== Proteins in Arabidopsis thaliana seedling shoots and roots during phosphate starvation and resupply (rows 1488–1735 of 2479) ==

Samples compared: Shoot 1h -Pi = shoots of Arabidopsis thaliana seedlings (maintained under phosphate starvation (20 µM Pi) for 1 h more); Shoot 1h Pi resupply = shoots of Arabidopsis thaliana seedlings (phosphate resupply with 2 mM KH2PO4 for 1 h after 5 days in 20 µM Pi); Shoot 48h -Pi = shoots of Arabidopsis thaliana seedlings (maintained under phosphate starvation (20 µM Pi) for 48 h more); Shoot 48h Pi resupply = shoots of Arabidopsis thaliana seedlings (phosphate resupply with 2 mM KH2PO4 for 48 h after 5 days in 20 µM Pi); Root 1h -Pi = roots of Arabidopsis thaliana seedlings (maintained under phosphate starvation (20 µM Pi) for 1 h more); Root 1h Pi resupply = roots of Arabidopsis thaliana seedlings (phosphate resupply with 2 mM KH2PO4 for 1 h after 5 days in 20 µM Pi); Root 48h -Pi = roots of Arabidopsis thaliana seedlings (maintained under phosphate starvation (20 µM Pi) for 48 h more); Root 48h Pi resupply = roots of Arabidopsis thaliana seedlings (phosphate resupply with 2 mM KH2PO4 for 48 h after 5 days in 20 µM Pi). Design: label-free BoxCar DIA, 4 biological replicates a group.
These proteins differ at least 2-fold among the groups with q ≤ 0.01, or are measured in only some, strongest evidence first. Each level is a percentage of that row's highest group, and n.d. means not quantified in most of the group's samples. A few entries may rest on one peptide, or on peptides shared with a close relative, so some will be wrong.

gene,name,Shoot 1h -Pi,Shoot 1h Pi resupply,Shoot 48h -Pi,Shoot 48h Pi resupply,Root 1h -Pi,Root 1h Pi resupply,Root 48h -Pi,Root 48h Pi resupply
At1g54220,"Dihydrolipoyllysine-residue acetyltransferase component 3 of pyruvate dehydrogenase complex, mitochondrial",69,79,100,73,37,36,45,43
AT5G06610.1,,59,75,84,100,26,17,21,8
CSE,Caffeoylshikimate esterase,45,42,42,48,97,94,100,96
AT5G05500.1,,28,17,39,23,100,89,83,68
B''EPSILON,Probable serine/threonine protein phosphatase 2A regulatory subunit B''epsilon,79,100,68,75,38,28,38,33
At3g46280,Uncharacterized protein At3g46280,41,37,43,100,91,78,82,72
MSRB7,Peptide methionine sulfoxide reductase B7,36,32,26,35,84,100,82,79
UGT73B2,UDP-glucosyl transferase 73B2,100,97,98,64,41,23,48,41
At1g09480,NAD(P)-binding Rossmann-fold superfamily protein,26,15,22,22,100,55,69,85
At5g12950,Proline-tRNA ligase (DUF1680),64,93,85,100,29,33,29,31
ABCB4,ABC transporter B family member 4,60,56,47,38,95,89,100,88
DIT2-1,"Dicarboxylate transporter 2.1, chloroplastic",82,91,100,92,36,37,41,38
UGT89C1,Flavonol 7-O-rhamnosyltransferase,95,100,91,66,52,47,50,48
RABD2A,Ras-related protein RABD2a,100,93,94,89,41,43,38,52
GRF9,14-3-3-like protein GF14 mu,80,83,74,100,40,42,46,56
At5g59250,"D-xylose-proton symporter-like 3, chloroplastic",51,100,45,47,18,19,18,25
RPL38A,Large ribosomal subunit protein eL38z/eL38y,53,50,48,98,89,100,83,98
At5g22620,Probable 2-carboxy-D-arabinitol-1-phosphatase,59,100,70,64,19,n.d.,21,11
SPS2,Probable sucrose-phosphate synthase 2,37,39,43,21,71,69,100,53
AT5G14030.1,,42,30,29,48,83,87,100,91
DIM,Delta(24)-sterol reductase,52,53,50,50,96,96,100,83
UBC5/UBC4,Ubiquitin-conjugating enzyme E2 5,69,90,51,100,19,38,27,34
SCPL3,Serine carboxypeptidase-like 3,16,96,n.d.,n.d.,85,78,57,100
MDAR5,"Monodehydroascorbate reductase, chloroplastic/mitochondrial",86,100,77,79,51,49,52,52
LSM3A,Sm-like protein LSM3A,36,40,34,38,100,87,75,91
CRT3,Calreticulin-3,86,90,97,100,53,46,48,42
At2g03690,"Ubiquinone biosynthesis protein COQ4 homolog, mitochondrial",27,22,53,29,94,91,84,100
At5g09890,non-specific serine/threonine protein kinase,27,25,15,18,37,63,87,100
At4g19610,Nucleotide/nucleic acid binding protein,20,n.d.,n.d.,100,42,53,70,69
ZIP2,Zinc transporter 2,n.d.,n.d.,n.d.,9,68,42,86,100
PLC2,Phosphoinositide phospholipase C 2,94,91,100,41,58,54,67,41
ANN1,Annexin D1,77,67,75,40,100,91,93,72
HHT1,Omega-hydroxypalmitate O-feruloyl transferase,50,47,51,16,98,100,78,64
LPAT1,"1-acyl-sn-glycerol-3-phosphate acyltransferase LPAT1, chloroplastic",100,55,91,48,10,n.d.,n.d.,n.d.
CRYD,"Cryptochrome DASH, chloroplastic/mitochondrial",50,59,24,36,91,94,73,100
MRN1,Marneral synthase,30,n.d.,n.d.,n.d.,100,32,52,96
SCPL26,Serine carboxypeptidase-like 26,82,75,100,84,41,34,50,40
MPT2,"Mitochondrial phosphate carrier protein 2, mitochondrial",94,89,100,36,33,31,26,25
CCOAOMT1,Caffeoyl-CoA O-methyltransferase 1,51,55,51,35,86,86,100,91
At3g08680,Probable inactive receptor kinase At3g08680,n.d.,19,45,n.d.,92,60,100,99
NRPB1,DNA-directed RNA polymerase II subunit RPB1,31,36,38,52,100,78,76,70
TOPP2,Serine/threonine-protein phosphatase PP1 isozyme 2,52,45,43,47,96,88,87,100
At4g03200,Uncharacterized protein At4g03200,89,100,95,88,43,50,46,43
CLMP1,Protein CLMP1,60,64,70,100,33,35,37,32
At1g02370,"Pentatricopeptide repeat-containing protein At1g02370, mitochondrial",33,15,20,34,73,95,77,100
At1g22510,E3 ubiquitin-protein ligase RNF170,39,33,41,29,100,87,86,87
At1g34300,G-type lectin S-receptor-like serine/threonine-protein kinase At1g34300,18,65,65,27,88,100,57,55
At3g20370,TRAF-like family protein,61,52,42,40,100,90,84,97
EXPA10,Expansin-A10,100,69,92,69,34,20,26,25
At5g13030,Selenoprotein O,82,99,98,100,45,47,51,57
At2g16930,50S ribosomal protein L27,26,25,40,47,100,81,70,73
TIF3E1,Eukaryotic translation initiation factor 3 subunit E,47,50,53,59,94,96,100,100
CCH,Copper transport protein CCH,84,79,100,50,32,37,62,53
At3g09925,Pollen Ole e 1 allergen and extensin family protein,39,35,28,23,75,81,100,55
AGT3,"Alanine--glyoxylate aminotransferase 2 homolog 2, mitochondrial",11,36,32,21,78,81,85,100
TT9,Protein TRANSPARENT TESTA 9,66,100,97,99,24,21,25,24
At2g27260,(thale cress) hypothetical protein,80,100,85,63,41,32,39,44
PYD1,"Dihydropyrimidine dehydrogenase (NADP(+)), chloroplastic",48,48,52,49,91,83,100,92
CINV1,Alkaline/neutral invertase CINV1,41,41,40,45,83,75,73,100
RPS29A,Small ribosomal subunit protein uS14z/uS14y/uS14x,24,38,20,39,72,73,61,100
PNSL1,"Photosynthetic NDH subunit of lumenal location 1, chloroplastic",28,100,82,59,n.d.,28,29,n.d.
At3g62530,Uncharacterized protein At3g62530,35,32,32,100,36,40,38,40
PDC1,Pyruvate decarboxylase 1,28,25,25,27,68,100,52,56
DUT,Deoxyuridine 5'-triphosphate nucleotidohydrolase,24,13,41,57,49,100,57,57
GLO5,Glycolate oxidase 3,89,56,53,27,89,100,76,94
RANGAP1,RAN GTPase-activating protein 1,37,27,37,27,89,100,90,94
At3g59980,(thale cress) hypothetical protein,100,95,99,83,42,33,32,40
APC1,Calcium-dependent mitochondrial ATP-magnesium/phosphate carrier protein 1,90,95,100,79,45,39,42,40
At3g54440,beta-galactosidase,86,88,100,55,50,48,47,40
RPL17A,Large ribosomal subunit protein uL22z,52,46,46,80,82,91,83,100
HISN8,"Histidinol dehydrogenase, chloroplastic",93,100,85,88,53,49,52,44
PBC2,Proteasome subunit beta type-3-B,17,35,29,45,94,100,95,78
PFK5,"ATP-dependent 6-phosphofructokinase 5, chloroplastic",56,54,49,40,84,88,100,88
At1g14010,Transmembrane emp24 domain-containing protein p24delta7,38,20,27,27,100,98,77,96
PLP2,Patatin-like protein 2,98,87,100,73,39,31,45,50
At1g23440,(thale cress) hypothetical protein,48,38,53,38,69,88,78,100
EIN2,Ethylene-insensitive protein 2,32,34,46,24,100,87,82,96
GLN1-2,Glutamine synthetase cytosolic isozyme 1-2,48,46,57,44,89,89,83,100
At1g18270,Ketose-bisphosphate aldolase class-II family protein,42,43,51,46,70,64,75,100
At4g02340,soluble epoxide hydrolase,100,100,97,77,47,49,47,34
DIR16,Dirigent protein 16,14,49,36,16,90,92,92,100
CAX1,Vacuolar cation/proton exchanger 1,100,88,69,95,n.d.,11,13,36
NUDT14,"Nudix hydrolase 14, chloroplastic",100,98,80,81,46,44,29,34
RPL32B,Large ribosomal subunit protein eL32y,52,48,42,89,81,100,84,98
At1g09910,rhamnogalacturonan endolyase,86,69,100,60,32,47,55,26
AAPT1,Choline/ethanolaminephosphotransferase 1,10,16,30,18,100,97,50,33
At4g10300,(S)-ureidoglycine aminohydrolase cupin domain-containing protein,84,98,100,71,25,11,13,21
TSN1,Ribonuclease TUDOR 1,54,60,48,71,93,90,92,100
IMPL1,"Phosphatase IMPL1, chloroplastic",85,69,100,73,29,16,15,18
PLAT2,PLAT domain-containing protein 2,60,62,55,41,100,89,76,79
LTPG17,Non-specific lipid transfer protein GPI-anchored 17,n.d.,n.d.,n.d.,n.d.,65,47,62,100
BCAT3,"Branched-chain-amino-acid aminotransferase 3, chloroplastic",91,95,100,94,57,59,51,50
LAC5,Laccase-5,n.d.,60,n.d.,n.d.,38,33,100,50
At1g51060/At4g27230/RAT5,Probable histone H2A.1,67,87,100,78,43,33,42,31
KIN13B,Kinesin-like protein KIN-13B,27,47,16,98,85,81,100,85
NSP5,Thiohydroximate-O-sulfate sulfur/sulfate-lyase (nitrile-forming) NSP5,94,100,80,91,44,34,38,39
THA2,Probable low-specificity L-threonine aldolase 2,86,81,100,85,40,36,34,47
STT3B,Dolichyl-diphosphooligosaccharide--protein glycosyltransferase subunit STT3B,45,46,52,52,98,97,100,93
ABCB11,ABC transporter B family member 11,46,51,41,19,100,89,90,90
HCF164,"Thioredoxin-like protein HCF164, chloroplastic",68,100,45,40,n.d.,n.d.,10,n.d.
CDI,Protein CDI,58,88,100,52,30,21,33,22
KEA3,"K(+) efflux antiporter 3, chloroplastic",100,90,71,96,36,29,24,31
GSTU24,Glutathione S-transferase U24,90,37,100,19,98,79,89,40
At5g16150,Plastidic glucose transporter 4,97,100,98,98,26,27,46,29
RPL30B,Large ribosomal subunit protein eL30y,27,33,22,28,77,100,69,86
VSR6,Vacuolar-sorting receptor 6,52,48,65,34,100,84,88,94
At5g15750,U3 small nucleolar ribonucleoprotein protein IMP3,44,n.d.,n.d.,77,72,100,91,99
PP2A8,Protein PHLOEM PROTEIN 2-LIKE A8,31,22,n.d.,13,84,100,80,61
SBTI1.1,Subtilisin-like protease SBT1.1,100,87,79,64,38,18,29,38
At5g67150,HXXXD-type acyl-transferase family protein,91,92,100,58,57,33,32,33
EXPA17,Putative expansin-A17,n.d.,n.d.,14,19,40,38,51,100
At1g67320,Probable DNA primase large subunit,n.d.,n.d.,83,100,40,41,56,36
PTST,"Protein PTST, chloroplastic",69,100,68,82,24,n.d.,18,38
At5g41870,At5g41870,100,74,91,89,24,18,36,24
LEA14,Probable desiccation-related protein LEA14,78,77,100,29,45,44,49,33
PMEI7,Pectinesterase inhibitor 7,37,16,26,24,81,100,68,84
COX2,Cytochrome c oxidase subunit 2,56,47,72,34,97,100,88,65
NUDT20,"Nudix hydrolase 20, chloroplastic",80,98,62,100,39,21,19,26
At5g51630,ADP-ribosyl cyclase/cyclic ADP-ribose hydrolase,60,76,42,100,31,35,38,35
At3g50370,Uncharacterized protein,n.d.,n.d.,35,100,50,n.d.,89,61
EXPA1,Expansin-A1,73,97,100,59,40,30,21,n.d.
PSL5,"Probable glucan 1,3-alpha-glucosidase",56,50,54,47,100,90,92,88
AT3G12480.1,,37,62,26,23,91,87,100,85
PAP24,Probable inactive purple acid phosphatase 24,77,100,97,38,31,28,20,31
SAG21,"Protein SENESCENCE-ASSOCIATED GENE 21, mitochondrial",27,100,60,94,17,21,32,n.d.
At2g38610,KH domain-containing protein At2g38610,100,91,53,87,25,33,45,35
At1g56700,"Peptidase C15, pyroglutamyl peptidase I-like protein",37,36,38,47,77,69,65,100
AT5G50310.1,,29,32,16,68,58,100,65,89
RPL10,Large ribosomal subunit protein uL10c,66,70,38,100,19,31,25,46
At1g32780,Alcohol dehydrogenase-like 3,57,100,61,90,15,26,n.d.,n.d.
At4g20830,Berberine bridge enzyme-like 19,100,91,98,88,54,46,54,55
VLN3,Villin-3,86,94,72,100,49,46,50,54
TPS9,"Probable alpha,alpha-trehalose-phosphate synthase [UDP-forming] 9",47,48,39,40,100,91,77,99
RTNLB3,Reticulon-like protein B3,49,47,54,48,100,76,89,56
UGT76C4,UDP-glycosyltransferase 76C4,57,30,48,20,73,84,67,100
AKR4C8,Aldo-keto reductase family 4 member C8,93,83,92,100,42,42,54,54
CYP705A22,Cytochrome P450 705A22,31,19,15,11,66,100,62,71
KAT5,"3-ketoacyl-CoA thiolase 5, peroxisomal",100,94,83,79,12,19,16,36
RPL26A,Large ribosomal subunit protein uL24z,52,62,46,100,78,98,75,89
AT5G64420.1,,46,46,30,100,72,60,49,69
SCD2,Coiled-coil domain-containing protein SCD2,100,75,57,53,37,21,28,35
UGT71C3,UDP-glycosyltransferase 71C3,47,39,36,41,100,92,83,93
SNAP33,SNAP25 homologous protein SNAP33,69,100,82,95,n.d.,n.d.,25,15
GSTU17,Glutathione S-transferase U17,94,74,100,78,24,24,24,26
RNS2,Ribonuclease 2,65,52,65,28,87,78,100,87
CRY2,Cryptochrome-2,81,76,67,100,43,31,33,38
At3g61690,Uncharacterized protein,29,26,30,28,72,100,98,90
APS4,"ATP sulfurylase 4, chloroplastic",45,35,37,31,100,97,76,59
At1g49520,SWIB complex BAF60b domain-containing protein,n.d.,n.d.,62,27,100,74,93,60
RPS7B,Small ribosomal subunit protein eS7y,43,50,45,100,48,55,51,60
RPS17A,Small ribosomal subunit protein eS17z,54,49,51,83,89,91,93,100
At5g07360,Amidase family protein,37,19,38,44,94,85,78,100
ACA4,"Calcium-transporting ATPase 4, plasma membrane-type",85,100,81,94,54,69,30,52
At2g32030,Acyl-CoA N-acyltransferases (NAT) superfamily protein,75,80,86,100,30,29,44,49
ALAAT1,"Alanine aminotransferase 1, mitochondrial",77,83,70,100,49,47,40,50
At2g03430,Putative ankyrin,100,n.d.,14,15,29,33,26,27
UGT71C1,Flavonol 3-O-glucosyltransferase UGT71C1,36,21,42,15,100,82,99,87
At2g37680,Glucose-induced degradation-like protein,72,63,58,100,38,40,12,32
At3g05850,(thale cress) hypothetical protein,n.d.,n.d.,n.d.,n.d.,37,98,100,44
At5g18470,Bulb-type lectin domain-containing protein,81,98,100,82,45,47,40,33
MPK18,Mitogen-activated protein kinase 18,100,n.d.,n.d.,60,32,32,24,36
At4g22485,Bifunctional inhibitor/lipid-transfer protein/seed storage 2S albumin superfamily protein,100,87,61,41,43,67,33,22
GFAT1,Glutamine--fructose-6-phosphate aminotransferase [isomerizing] 1,60,24,60,39,96,96,83,100
TUBB6,Tubulin beta-6 chain,83,94,70,100,46,36,45,40
AT3G61990.1,,56,46,40,33,91,86,100,96
RPL18B,Large ribosomal subunit protein eL18y,44,48,45,100,89,92,72,86
REN1,Rho GTPase-activating protein REN1,n.d.,26,n.d.,n.d.,100,70,86,67
CLC-C,Chloride channel protein CLC-c,43,37,48,42,93,91,87,100
AGD14,Probable ADP-ribosylation factor GTPase-activating protein AGD14,25,22,46,18,52,57,100,89
At1g79270,YTH domain-containing family protein,19,28,48,21,98,100,86,57
At3g59840,Allyl alcohol dehydrogenase-like protein,71,71,100,61,26,25,29,26
SBT3.14,Subtilisin-like protease SBT3.14,30,77,96,100,n.d.,n.d.,n.d.,n.d.
At5g01210,AT5g01210/F7J8_190,48,49,37,100,42,56,44,69
MES3,Methylesterase 3,69,82,81,100,40,38,45,48
LTPG22,Non-specific lipid transfer protein GPI-anchored 22,30,12,16,n.d.,82,64,100,38
EXL2,Protein EXORDIUM-like 2,89,93,100,55,50,51,48,38
RPS16B,Small ribosomal subunit protein uS9y,51,45,48,92,86,100,86,92
CSY2,"Citrate synthase 2, peroxisomal",91,84,100,98,50,44,62,57
GLP4,Germin-like protein subfamily 2 member 1,49,52,56,39,100,94,81,96
CSLA14,Probable glucomannan 4-beta-mannosyltransferase 14,44,26,31,24,88,83,91,100
At3g62280,GDSL esterase/lipase At3g62280,22,42,24,29,100,94,90,100
AT1G51850.1,,45,30,37,50,94,97,87,100
At3g22290,Endoplasmic reticulum vesicle transporter protein,40,43,42,40,98,83,82,100
GUN4,"Tetrapyrrole-binding protein, chloroplastic",42,44,27,100,28,15,32,17
At5g42765,Uncharacterized protein,14,100,76,86,n.d.,n.d.,9,n.d.
HERK1,Receptor-like protein kinase HERK 1,71,61,48,39,79,100,85,75
At1g03140,Pre-mRNA-splicing factor 18,n.d.,n.d.,n.d.,n.d.,100,43,47,31
At5g52010,C2H2-type domain-containing protein,27,20,n.d.,100,n.d.,n.d.,n.d.,n.d.
G6PD6,"Glucose-6-phosphate 1-dehydrogenase 6, cytoplasmic",52,49,44,53,92,91,100,97
At5g07830,Heparanase-like protein 1,84,74,100,66,34,29,41,41
AT1G20225.1,,65,57,53,24,82,81,93,100
CYSD1,Bifunctional L-3-cyanoalanine synthase/cysteine synthase D1,100,82,84,62,33,23,33,34
At3g58640,non-specific serine/threonine protein kinase,48,100,64,74,36,19,36,21
PER54,Peroxidase 54,41,41,34,22,54,60,100,55
RPS7C,Small ribosomal subunit protein eS7x,50,49,41,100,73,94,72,82
MTPC1,Metal tolerance protein C1,n.d.,n.d.,n.d.,n.d.,100,94,34,67
At4g34950,Uncharacterized protein,70,89,100,49,31,30,19,21
At5g09270,(thale cress) hypothetical protein,81,53,n.d.,72,28,64,n.d.,100
NUP85,Nuclear pore complex protein NUP85,40,49,49,37,92,100,94,84
SDR1,(+)-neomenthol dehydrogenase,77,88,100,95,48,45,48,49
At5g18420,CCR4-NOT transcription complex subunit 11,39,38,47,48,96,96,100,83
FLK,Flowering locus K homology domain,52,29,76,51,78,88,100,92
At2g03270,DNA helicase,100,53,45,70,17,22,24,26
PIP2-2,Aquaporin PIP2-2,52,37,39,27,96,95,100,85
SCPL29,Serine carboxypeptidase-like 29,45,44,59,49,96,99,96,100
HIR1,Hypersensitive-induced response protein 1,89,80,89,100,51,49,48,40
CYTB5-D,Cytochrome B5 isoform D,45,35,62,51,87,100,85,89
At4g22670,FAM10 family protein At4g22670,88,88,84,100,44,46,44,57
CEL1,Endoglucanase 8,n.d.,n.d.,n.d.,n.d.,100,30,52,49
At2g44770,ELMO/CED-12 family protein,19,25,32,20,100,81,81,75
At2g01190,AT2G01190 protein,86,96,99,100,36,42,73,77
GLCAK1,Glucuronokinase 1,79,94,100,86,39,29,67,46
XPD,General transcription and DNA repair factor IIH helicase subunit XPD,22,28,39,54,100,91,100,71
PURA1,Transcription factor Pur-alpha 1,85,100,73,86,57,42,57,63
CAT1,Catalase-1,93,85,95,100,49,43,32,32
At3g20800,Cell differentiation protein RCD1 homolog,44,46,43,43,87,100,87,82
FH1/FH5,Formin-like protein 1,n.d.,n.d.,n.d.,44,100,82,82,68
AT5G11720.1,,92,100,85,96,53,42,47,57
SPP2,Probable sucrose-phosphatase 2,77,87,100,85,46,40,54,41
RER1A,Protein RER1A,33,38,40,49,100,85,76,85
At3g05936,Uncharacterized protein,86,100,63,46,17,n.d.,n.d.,n.d.
At5g08160,non-specific serine/threonine protein kinase,40,47,40,40,82,85,100,100
AT3G12915.1,,74,81,51,100,23,36,29,36
MPK11,Mitogen-activated protein kinase 11,74,78,100,55,49,43,44,53
GET3B,ATPase GET3B,56,60,54,100,34,32,36,26
AT4G38350.1,,65,64,65,45,100,87,99,80
FUC95A,Alpha-L-fucosidase 2,79,80,71,100,45,51,42,44
SBP3,Selenium-binding protein 3,53,39,37,34,84,94,65,100
PDIL1-3,Protein disulfide isomerase-like 1-3,54,53,51,46,88,100,90,95
SSU2,3-isopropylmalate dehydratase small subunit 2,61,55,56,33,82,83,100,75
At1g02150,Pentatricopeptide repeat-containing protein At1g02150,53,57,59,100,20,26,21,20
GLPK,Glycerol kinase,45,46,54,54,78,76,90,100
ARAC5,Rac-like GTP-binding protein ARAC5,30,29,36,25,100,77,78,69
UXS4,UDP-glucuronic acid decarboxylase 4,54,52,49,55,100,89,96,99
AT2G29720.1,,82,89,74,100,18,13,29,44
RPS23B,Small ribosomal subunit protein uS12y,47,48,47,82,100,97,85,95
SEC16B,Protein transport protein SEC16B homolog,47,66,69,100,33,17,57,50
PEX14,Peroxisomal membrane protein PEX14,67,55,34,100,38,17,21,30
UGT76C2,UDP-glycosyltransferase 76C2,100,87,77,78,31,12,47,14
RFNR2,"Ferredoxin--NADP reductase, root isozyme 2, chloroplastic",62,57,42,37,94,96,100,76
XTH12,Probable xyloglucan endotransglucosylase/hydrolase protein 12,47,74,38,29,82,100,52,90
PTAC14,Protein PLASTID TRANSCRIPTIONALLY ACTIVE 14,88,100,63,95,33,13,26,20
RPS28C,Small ribosomal subunit protein eS28x,50,42,42,100,49,46,46,58
At2g18190/At2g18193,AAA-ATPase At2g18190,28,42,48,n.d.,64,64,44,100
IRX14,"Beta-1,4-xylosyltransferase IRX14",48,n.d.,43,48,50,100,82,79
CCR1,Cinnamoyl-CoA reductase 1,51,31,53,61,94,86,100,90
SEC13B,Protein transport protein SEC13 homolog B,40,37,46,49,100,79,90,88
At5g50700,11-beta-hydroxysteroid dehydrogenase-like,69,53,100,96,44,46,43,13